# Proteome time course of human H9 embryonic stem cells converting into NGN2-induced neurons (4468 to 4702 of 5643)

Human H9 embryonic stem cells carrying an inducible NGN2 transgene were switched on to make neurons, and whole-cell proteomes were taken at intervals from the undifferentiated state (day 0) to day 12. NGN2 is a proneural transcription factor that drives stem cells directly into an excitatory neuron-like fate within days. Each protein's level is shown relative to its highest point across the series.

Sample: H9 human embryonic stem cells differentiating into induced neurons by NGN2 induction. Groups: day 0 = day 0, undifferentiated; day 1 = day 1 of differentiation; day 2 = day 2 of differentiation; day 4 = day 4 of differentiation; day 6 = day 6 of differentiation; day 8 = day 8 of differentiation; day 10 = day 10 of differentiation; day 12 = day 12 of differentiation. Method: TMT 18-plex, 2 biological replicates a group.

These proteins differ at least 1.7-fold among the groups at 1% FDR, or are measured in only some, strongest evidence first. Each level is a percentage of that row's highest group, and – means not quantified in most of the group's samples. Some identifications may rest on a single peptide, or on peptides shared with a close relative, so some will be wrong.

gene,protein id,protein name,day 0,day 1,day 2,day 4,day 6,day 8,day 10,day 12
C11orf68,Q9H3H3,UPF0696 protein C11orf68,56,53,65,85,90,88,94,100
TCF7,P36402,Transcription factor 7,56,63,100,47,57,46,47,59
YTHDF2,Q9Y5A9,YTH domain-containing family protein 2,62,80,56,52,46,100,91,73
CECR2,Q9BXF3,Chromatin remodeling regulator CECR2,100,76,58,49,51,55,55,55
TMEM242,Q9NWH2,Transmembrane protein 242,100,61,51,50,46,64,67,59
PFDN2,Q9UHV9,Prefoldin subunit 2,55,55,68,74,80,88,94,100
EML3,Q32P44,Echinoderm microtubule-associated protein-like 3,83,92,100,92,79,63,54,54
NUP37,Q8NFH4,Nucleoporin Nup37,100,74,69,63,59,55,46,45
OSGEPL1,Q9H4B0,"tRNA N6-adenosine threonylcarbamoyltransferase, mitochondrial",47,53,71,86,93,100,94,88
OLFML2B,Q68BL8,Olfactomedin-like protein 2B,56,100,53,28,36,52,51,54
RAD23A,P54725,UV excision repair protein RAD23 homolog A,42,71,80,88,92,85,100,97
GLMN,Q92990,Glomulin,100,93,78,65,65,59,60,55
TEFM,Q96QE5,"Transcription elongation factor, mitochondrial",100,81,76,77,63,60,56,52
LARP1,Q6PKG0,La-related protein 1,100,85,67,60,55,64,58,55
TMEM9B,Q9NQ34,Transmembrane protein 9B,46,61,72,65,55,80,100,98
ABL2,P42684,Tyrosine-protein kinase ABL2,53,68,82,86,86,67,83,100
KEAP1,Q14145,Kelch-like ECH-associated protein 1,100,92,71,55,53,61,61,58
NUDT15,Q9NV35,Nucleotide triphosphate diphosphatase NUDT15,85,90,100,86,75,57,47,63
TMEM205,Q6UW68,Transmembrane protein 205,54,63,100,91,85,83,83,80
ZNF423,Q2M1K9,Zinc finger protein 423,42,49,61,100,87,70,53,72
NEPRO,Q6NW34,Nucleolus and neural progenitor protein,100,71,75,78,69,58,50,54
EIPR1,Q53HC9,EARP and GARP complex-interacting protein 1,55,55,58,81,80,98,100,98
DCTPP1,Q9H773,dCTP pyrophosphatase 1,100,69,48,50,70,57,66,70
TRIM37,O94972,E3 ubiquitin-protein ligase TRIM37,77,100,61,48,56,46,49,58
MAPK9,P45984,Mitogen-activated protein kinase 9,54,65,72,70,78,82,95,100
THADA,Q6YHU6,tRNA (32-2'-O)-methyltransferase regulator THADA,100,75,68,65,59,61,55,52
ATAD3A,Q9NVI7,ATPase family AAA domain-containing protein 3A,100,67,58,52,53,49,54,54
PAK5,Q9P286,Serine/threonine-protein kinase PAK 5,42,49,60,55,52,75,90,100
NUP93,Q8N1F7,Nuclear pore complex protein Nup93,100,76,67,56,64,54,51,54
KCTD6,Q8NC69,BTB/POZ domain-containing protein KCTD6,44,91,100,69,63,76,80,76
MOAP1,Q96BY2,Modulator of apoptosis 1,73,46,58,68,72,85,99,100
HEBP2,Q9Y5Z4,Heme-binding protein 2,55,65,66,80,77,94,100,94
ENOSF1,Q7L5Y1,Mitochondrial enolase superfamily member 1,92,100,94,92,72,64,56,47
BRWD1,Q9NSI6,Bromodomain and WD repeat-containing protein 1,100,89,75,64,59,57,53,53
GRIPAP1,Q4V328,GRIP1-associated protein 1,51,64,53,60,77,98,100,99
PICK1,Q9NRD5,PRKCA-binding protein,95,100,61,54,55,59,59,66
SIL1,Q9H173,Nucleotide exchange factor SIL1,42,59,88,93,77,100,80,68
CFAP36,Q96G28,Cilia- and flagella-associated protein 36,67,55,56,70,89,100,89,89
CAMK2G,Q13555,Calcium/calmodulin-dependent protein kinase type II subunit gamma,45,53,66,87,100,77,67,67
SCARF2,Q96GP6,Scavenger receptor class F member 2,41,86,95,97,100,85,77,71
TPMT,P51580,Thiopurine S-methyltransferase,97,100,100,95,72,57,57,55
PEX3,P56589,Peroxisomal biogenesis factor 3,97,100,75,52,52,63,64,59
CEP126,Q9P2H0,Centrosomal protein of 126 kDa,38,89,100,85,77,67,76,78
TMTC3,Q6ZXV5,Protein O-mannosyl-transferase TMTC3,100,82,80,78,68,75,79,49
CMIP,Q8IY22,C-Maf-inducing protein,100,74,63,51,65,74,77,90
WDR44,Q5JSH3,WD repeat-containing protein 44,100,87,73,53,51,65,71,72
GLB1L2,Q8IW92,Beta-galactosidase-1-like protein 2,71,59,65,74,100,75,66,49
SNUPN,O95149,Snurportin-1,100,88,68,53,50,53,61,54
LSM1,O15116,U6 snRNA-associated Sm-like protein LSm1,100,54,41,44,41,53,54,48
FMNL1,O95466,Formin-like protein 1,100,54,69,60,48,36,51,70
YIF1B,Q5BJH7,Protein YIF1B,59,63,57,55,64,87,99,100
KIAA1143,Q96AT1,Uncharacterized protein KIAA1143,79,100,83,68,66,49,48,46
TRIP13,Q15645,Pachytene checkpoint protein 2 homolog,100,83,77,71,69,59,60,54
MAML1,Q92585,Mastermind-like protein 1,100,90,93,82,86,62,58,53
EIF2A,Q9BY44,Eukaryotic translation initiation factor 2A,100,86,80,70,61,53,57,57
WDR41,Q9HAD4,WD repeat-containing protein 41,51,88,100,72,75,78,73,73
DYNC2H1,Q8NCM8,Cytoplasmic dynein 2 heavy chain 1,85,63,55,86,100,91,97,98
RAB13,P51153,Ras-related protein Rab-13,100,70,57,52,54,64,74,73
DOK1,Q99704,Docking protein 1,70,54,68,66,77,94,97,100
PHLDB1,Q86UU1,Pleckstrin homology-like domain family B member 1,100,61,53,56,61,67,68,65
LPIN3,Q9BQK8,Phosphatidate phosphatase LPIN3,37,63,83,98,100,100,95,86
ATP5F1E,P56381,"ATP synthase F(1) complex subunit epsilon, mitochondrial",39,69,65,73,66,99,97,100
PDE4DIP,Q5VU43,Myomegalin,75,100,69,55,58,77,94,95
TIGD2,Q4W5G0,Tigger transposable element-derived protein 2,34,100,88,62,53,60,86,82
STRAP,Q9Y3F4,Serine-threonine kinase receptor-associated protein,100,79,69,58,53,62,63,59
RNF114,Q9Y508,E3 ubiquitin-protein ligase RNF114,75,100,94,60,45,55,51,44
ANAPC16,Q96DE5,Anaphase-promoting complex subunit 16,81,100,96,75,71,64,58,54
NAA40,Q86UY6,N-alpha-acetyltransferase 40,100,83,73,57,46,65,65,62
MGST3,O14880,"Glutathione S-transferase 3, mitochondrial",43,63,59,59,57,68,81,100
WDR91,A4D1P6,WD repeat-containing protein 91,54,58,65,77,85,100,98,95
DNAJB5,O75953,DnaJ homolog subfamily B member 5,100,75,85,54,52,51,46,77
WDR73,Q6P4I2,Integrator complex assembly factor WDR73,57,53,53,83,93,99,100,95
EML2,O95834,Echinoderm microtubule-associated protein-like 2,55,55,62,63,59,72,97,100
SMC1A,Q14683,Structural maintenance of chromosomes protein 1A,93,78,84,100,100,50,68,80
FLOT1,O75955,Flotillin-1,50,62,78,100,92,97,78,73
FKBP5,Q13451,Peptidyl-prolyl cis-trans isomerase FKBP5,64,55,61,93,100,96,90,85
EPHX2,P34913,Bifunctional epoxide hydrolase 2,57,56,62,88,90,96,86,100
PRPF19,Q9UMS4,Pre-mRNA-processing factor 19,59,83,92,100,98,51,41,92
SYS1,Q8N2H4,Protein SYS1 homolog,100,98,90,74,66,63,51,50
ADPRM,Q3LIE5,Manganese-dependent ADP-ribose/CDP-alcohol diphosphatase,61,53,44,49,57,97,100,96
SPPL2B,Q8TCT7,Signal peptide peptidase-like 2B,86,100,93,57,57,47,52,49
SPEG,Q15772,Striated muscle preferentially expressed protein kinase,100,84,73,44,38,42,49,39
SH2B2,O14492,SH2B adapter protein 2,46,55,68,70,66,100,86,88
PIR,O00625,Pirin,89,100,97,68,52,69,67,59
ABCF3,Q9NUQ8,ATP-binding cassette sub-family F member 3,57,100,95,77,57,54,43,46
UBXN1,Q04323,UBX domain-containing protein 1,64,51,53,66,70,98,100,98
NOSIP,Q9Y314,Nitric oxide synthase-interacting protein,100,79,70,53,60,69,63,67
PRCP,P42785,Lysosomal Pro-X carboxypeptidase,54,77,95,100,92,74,75,66
NDFIP1,Q9BT67,NEDD4 family-interacting protein 1,33,90,66,72,100,59,71,82
UNC119B,A6NIH7,Protein unc-119 homolog B,47,76,78,92,100,62,52,60
PELP1,Q8IZL8,"Proline-, glutamic acid- and leucine-rich protein 1",100,70,65,71,64,55,50,57
DGCR6L,Q9BY27,Protein DGCR6L,66,97,100,82,68,49,52,56
SLC4A8,Q2Y0W8,Electroneutral sodium bicarbonate exchanger 1,100,55,58,47,52,49,59,65
TSPYL2,Q9H2G4,Testis-specific Y-encoded-like protein 2,100,92,52,80,68,100,81,70
ARHGAP10,A1A4S6,Rho GTPase-activating protein 10,42,50,82,100,89,49,50,67
AASDH,Q4L235,Beta-alanine-activating enzyme,98,81,87,100,66,64,57,50
ACVR1B,P36896,Activin receptor type-1B,51,61,56,73,84,88,98,100
LSM7,Q9UK45,U6 snRNA-associated Sm-like protein LSm7,44,75,85,85,79,83,90,100
HIP1R,O75146,Huntingtin-interacting protein 1-related protein,100,74,70,56,70,100,98,98
SENP8,Q96LD8,Sentrin-specific protease 8,50,64,71,79,82,95,97,100
TUBE1,Q9UJT0,Tubulin epsilon chain,100,62,69,54,60,63,56,52
POLB,P06746,DNA polymerase beta,56,53,54,56,55,92,100,82
COMMD4,Q9H0A8,COMM domain-containing protein 4,46,63,95,100,79,81,85,72
MED17,Q9NVC6,Mediator of RNA polymerase II transcription subunit 17,63,54,57,95,100,80,82,88
H1-4,P10412,Histone H1.4,53,31,50,61,83,46,54,100
NBDY,A0A0U1RRE5,Negative regulator of P-body association,33,73,76,88,87,74,78,100
SNTA1,Q13424,Alpha-1-syntrophin,73,69,95,63,55,100,85,41
ZNF512B,Q96KM6,Zinc finger protein 512B,100,93,60,69,47,62,65,73
LGR4,Q9BXB1,Leucine-rich repeat-containing G-protein coupled receptor 4,100,89,53,37,47,50,56,42
STXBP3,O00186,Syntaxin-binding protein 3,100,72,60,61,54,48,55,53
SND1,Q7KZF4,Staphylococcal nuclease domain-containing protein 1,96,100,97,70,55,73,67,63
DHX36,Q9H2U1,ATP-dependent DNA/RNA helicase DHX36,100,91,82,71,60,59,65,55
TBC1D10B,Q4KMP7,TBC1 domain family member 10B,55,58,74,80,74,88,96,100
SFSWAP,Q12872,"Splicing factor, suppressor of white-apricot homolog",100,49,46,63,58,44,53,57
ZNF280C,Q8ND82,Zinc finger protein 280C,62,100,78,65,59,61,46,53
NCOR2,Q9Y618,Nuclear receptor corepressor 2,100,81,62,74,70,53,67,73
KIF1B,Q4R9M9,"Isoform of O60333, Kinesin family member 1Bbeta isoform II",54,72,83,81,85,97,100,95
CACYBP,Q9HB71,Calcyclin-binding protein,98,89,100,74,63,58,62,49
RXRB,P28702,Retinoic acid receptor RXR-beta,59,55,67,81,82,80,90,100
PPP1R7,Q15435,Protein phosphatase 1 regulatory subunit 7,54,55,69,76,82,87,100,90
CTSV,O60911,Cathepsin L2,100,77,64,74,65,57,57,54
NDUFA8,P51970,NADH dehydrogenase [ubiquinone] 1 alpha subcomplex subunit 8,59,56,55,71,73,80,100,99
UBQLN1,Q9UMX0,Ubiquilin-1,51,68,70,66,74,92,100,94
USP42,Q9H9J4,Ubiquitin carboxyl-terminal hydrolase 42,100,71,58,54,56,47,52,54
MBOAT7,Q96N66,Membrane-bound acylglycerophosphatidylinositol O-acyltransferase MBOAT7,94,100,86,50,69,91,95,89
VEZT,Q9HBM0,Vezatin,62,58,59,58,70,92,98,100
NDUFA6,P56556,NADH dehydrogenase [ubiquinone] 1 alpha subcomplex subunit 6,50,74,75,72,79,100,95,83
VPS25,Q9BRG1,Vacuolar protein-sorting-associated protein 25,53,52,71,94,99,83,87,100
TDRKH,Q9Y2W6,Tudor and KH domain-containing protein,63,56,59,66,80,89,97,100
MCRS1,Q96EZ8,Microspherule protein 1,100,75,56,54,60,60,61,60
PPA1,Q15181,Inorganic pyrophosphatase,100,78,65,58,53,60,62,55
TOM1L1,O75674,TOM1-like protein 1,100,72,65,76,85,71,62,54
GTPBP4,Q9BZE4,GTP-binding protein 4,91,100,85,76,65,60,48,48
CNTROB,Q8N137,Centrobin,42,51,43,49,58,66,83,100
DHX8,Q14562,ATP-dependent RNA helicase DHX8,100,85,88,76,77,52,58,64
RAN,P62826,GTP-binding nuclear protein Ran,100,72,66,63,53,57,53,52
UBE2O,Q9C0C9,(E3-independent) E2 ubiquitin-conjugating enzyme,100,84,76,59,59,60,56,56
USP16,Q9Y5T5,Ubiquitin carboxyl-terminal hydrolase 16,100,78,74,76,75,47,47,50
MPHOSPH6,Q99547,M-phase phosphoprotein 6,100,67,71,75,70,55,57,56
GOPC,Q9HD26,Golgi-associated PDZ and coiled-coil motif-containing protein,56,91,93,64,67,87,94,100
EIF3D,O15371,Eukaryotic translation initiation factor 3 subunit D,100,84,80,71,61,51,67,65
ZNF770,Q6IQ21,Zinc finger protein 770,100,83,67,75,76,60,51,53
TMEM59,Q9BXS4,Transmembrane protein 59,100,93,78,47,56,59,61,57
WNK4,Q96J92,Serine/threonine-protein kinase WNK4,46,77,100,57,52,93,67,64
CEP112,Q8N8E3,Centrosomal protein of 112 kDa,53,53,74,72,95,100,95,91
PCK2,Q16822,"Phosphoenolpyruvate carboxykinase [GTP], mitochondrial",64,76,100,94,77,79,66,55
PRR36,Q9H6K5,Proline-rich protein 36,100,82,52,47,69,93,94,90
WIZ,O95785,Protein Wiz,100,65,53,54,44,86,67,62
RTF1,Q92541,RNA polymerase-associated protein RTF1 homolog,81,59,73,100,89,59,52,64
RPS18,P62269,Small ribosomal subunit protein uS13,100,98,75,66,72,46,41,53
GATAD2A,Q86YP4,Transcriptional repressor p66-alpha,100,78,62,62,60,54,53,59
LZTS2,Q9BRK4,Leucine zipper putative tumor suppressor 2,50,64,97,100,89,87,81,79
ACSL1,P33121,Long-chain-fatty-acid--CoA ligase 1,55,65,94,82,75,85,100,94
PIP4K2A,P48426,Phosphatidylinositol 5-phosphate 4-kinase type-2 alpha,71,51,52,60,70,63,81,100
RNF213,Q63HN8,E3 ubiquitin-protein ligase RNF213,100,83,79,62,60,56,57,61
ARMH3,Q5T2E6,Armadillo-like helical domain-containing protein 3,54,69,90,100,98,79,77,96
ABCE1,P61221,ATP-binding cassette sub-family E member 1,100,88,74,71,66,59,52,54
MCM9,Q9NXL9,DNA helicase MCM9,100,86,72,67,69,59,55,47
TMEM104,Q8NE00,Transmembrane protein 104,47,76,100,88,95,96,93,88
SELENON,Q9NZV5,Selenoprotein N,68,63,100,85,77,65,63,51
SLC8A1,P32418,Sodium/calcium exchanger 1,59,66,53,47,60,66,80,100
VPS18,Q9P253,Vacuolar protein sorting-associated protein 18 homolog,52,62,61,69,72,87,94,100
SRXN1,Q9BYN0,Sulfiredoxin-1,100,73,68,45,37,31,31,40
TBC1D12,O60347,TBC1 domain family member 12,55,54,63,80,95,78,92,100
USP10,Q14694,Ubiquitin carboxyl-terminal hydrolase 10,100,88,79,71,64,63,55,59
PPIP5K2,O43314,Inositol hexakisphosphate and diphosphoinositol-pentakisphosphate kinase 2,57,57,61,72,77,87,100,97
VAMP4,O75379,Vesicle-associated membrane protein 4,53,63,81,85,76,82,95,100
PER1,O15534,Period circadian protein homolog 1,94,100,61,50,44,77,77,57
CFAP20,Q9Y6A4,Cilia- and flagella-associated protein 20,54,51,73,90,100,86,86,98
NUDT7,P0C024,Peroxisomal coenzyme A diphosphatase NUDT7,61,71,81,100,75,64,58,44
MED8,Q96G25,Mediator of RNA polymerase II transcription subunit 8,61,51,56,94,100,82,90,98
UGGT1,Q9NYU2,UDP-glucose:glycoprotein glucosyltransferase 1,57,59,65,73,84,97,100,94
MT-CO3,P00414,Cytochrome c oxidase subunit 3,36,51,56,71,60,93,85,100
WDR19,Q8NEZ3,WD repeat-containing protein 19,58,53,57,87,97,80,90,100
EIF4G3,O43432,Eukaryotic translation initiation factor 4 gamma 3,100,82,74,61,63,55,61,57
FBXL4,Q9UKA2,F-box/LRR-repeat protein 4,65,55,58,63,60,72,82,100
SARS2,Q9NP81,"Serine--tRNA ligase, mitochondrial",100,87,80,69,61,65,64,52
NENF,Q9UMX5,Neudesin,37,51,54,56,69,100,92,79
ZNF414,Q96IQ9,Zinc finger protein 414,73,90,89,100,88,57,51,78
TRIM23,P36406,E3 ubiquitin-protein ligase TRIM23,48,50,47,47,50,67,79,100
FHIP1B,Q8N612,FHF complex subunit HOOK-interacting protein 1B,47,62,77,93,86,92,100,83
SYT2,Q8N9I0,Synaptotagmin-2,100,62,59,43,71,60,59,54
TARS3,A2RTX5,"Threonine--tRNA ligase 2, cytoplasmic",56,62,69,78,87,92,96,100
BNIP1,Q12981,Vesicle transport protein SEC20,52,51,56,59,58,100,88,79
CHD9,Q3L8U1,Chromodomain-helicase-DNA-binding protein 9,52,53,57,72,75,77,88,100
MRPL23,Q16540,Large ribosomal subunit protein uL23m,66,69,81,100,97,62,36,57
MTMR6,Q9Y217,"Phosphatidylinositol-3,5-bisphosphate 3-phosphatase MTMR6",52,65,70,72,73,86,92,100
PEAK1,Q9H792,Inactive tyrosine-protein kinase PEAK1,82,87,100,89,72,59,60,55
DDX23,Q9BUQ8,Probable ATP-dependent RNA helicase DDX23,100,49,48,65,75,42,56,78
TDP2,O95551,Tyrosyl-DNA phosphodiesterase 2,100,76,72,72,68,58,51,50
HMCES,Q96FZ2,Abasic site processing protein HMCES,98,89,100,71,58,71,65,57
CGGBP1,Q9UFW8,CGG triplet repeat-binding protein 1,49,71,96,100,86,62,71,71
IPO5,O00410,Importin-5,100,90,79,65,56,70,63,57
ALDH3A2,P51648,Aldehyde dehydrogenase family 3 member A2,56,70,100,65,57,59,62,55
GABPB2,Q8TAK5,GA-binding protein subunit beta-2,41,55,69,93,100,88,73,66
SRC,P12931,Proto-oncogene tyrosine-protein kinase Src,75,64,64,55,48,85,100,99
KLHDC10,Q6PID8,Kelch domain-containing protein 10,37,76,90,91,100,38,30,87
WDR17,Q8IZU2,WD repeat-containing protein 17,41,55,63,77,93,100,91,81
FAM98C,Q17RN3,Protein FAM98C,52,51,53,92,83,97,100,96
MAP3K20,Q9NYL2,Mitogen-activated protein kinase kinase kinase 20,89,74,100,99,90,69,63,56
NDOR1,Q9UHB4,NADPH-dependent diflavin oxidoreductase 1,100,90,85,60,60,57,53,51
SUOX,P51687,"Sulfite oxidase, mitochondrial",65,57,58,84,88,100,99,90
RAB40C,Q96S21,Ras-related protein Rab-40C,45,54,56,68,77,66,71,100
INPP5A,Q14642,Inositol polyphosphate-5-phosphatase A,53,63,85,87,84,95,100,97
SEL1L,Q9UBV2,Protein sel-1 homolog 1,53,57,69,73,80,91,98,100
PCNT,O95613,Pericentrin,54,93,73,74,100,74,79,91
ANTKMT,Q9BQD7,Adenine nucleotide translocase lysine N-methyltransferase,82,100,90,46,45,51,55,42
TANGO6,Q9C0B7,Transport and Golgi organization protein 6 homolog,100,72,64,54,57,64,64,63
RBM18,Q96H35,Probable RNA-binding protein 18,52,51,76,82,93,73,74,100
TMEM67,Q5HYA8,Meckelin,100,56,49,67,87,89,92,85
TTF2,Q9UNY4,Transcription termination factor 2,100,80,59,55,42,42,38,50
TP53BP1,Q12888,TP53-binding protein 1,52,80,66,70,88,92,84,100
ARFGAP3,Q9NP61,ADP-ribosylation factor GTPase-activating protein 3,54,78,100,100,86,83,79,79
GINS3,Q9BRX5,DNA replication complex GINS protein PSF3,81,92,100,87,89,69,64,56
RPL18A,Q02543,Large ribosomal subunit protein eL20,96,100,75,64,55,71,61,51
HSPA1L,P34931,Heat shock 70 kDa protein 1-like,50,90,100,67,59,72,84,84
NUDT22,Q9BRQ3,Uridine diphosphate glucose pyrophosphatase NUDT22,100,75,89,59,61,61,51,48
SELENBP1,Q13228,Methanethiol oxidase,66,55,67,75,87,100,92,80
DCAF4,Q8WV16,DDB1- and CUL4-associated factor 4,97,100,82,67,56,52,46,44
NPM3,O75607,Nucleoplasmin-3,100,90,99,77,43,59,52,44
LPIN1,Q14693,Phosphatidate phosphatase LPIN1,54,89,100,97,93,84,87,96
RBM25,P49756,RNA-binding protein 25,100,58,54,60,62,42,54,62
ALDH1B1,P30837,"Aldehyde dehydrogenase X, mitochondrial",100,70,60,62,61,56,51,56
SAAL1,Q96ER3,Protein SAAL1,86,100,98,89,82,66,63,55
KIFBP,Q96EK5,KIF-binding protein,88,100,94,62,54,65,64,64
EFCAB7,A8K855,EF-hand calcium-binding domain-containing protein 7,46,55,63,87,100,94,100,97
KIF3B,O15066,Kinesin-like protein KIF3B,60,55,66,74,74,74,90,100
STAT2,P52630,Signal transducer and activator of transcription 2,51,64,89,100,99,63,51,60
KCNAB2,Q13303,Voltage-gated potassium channel subunit beta-2,62,45,67,64,54,82,100,53
GSE1,Q14687,Genetic suppressor element 1,58,56,62,96,88,66,75,100
EIF3K,Q9UBQ5,Eukaryotic translation initiation factor 3 subunit K,98,100,98,92,81,56,62,65
FHL1,Q13642,Four and a half LIM domains protein 1,47,78,100,80,65,92,84,78
LINGO1,Q96FE5,Leucine-rich repeat and immunoglobulin-like domain-containing nogo receptor-interacting protein 1,100,46,52,78,69,73,72,80
PAK2,Q13177,Serine/threonine-protein kinase PAK 2,73,61,57,70,87,100,99,98
DNAJC1,Q96KC8,DnaJ homolog subfamily C member 1,91,90,100,80,79,68,67,55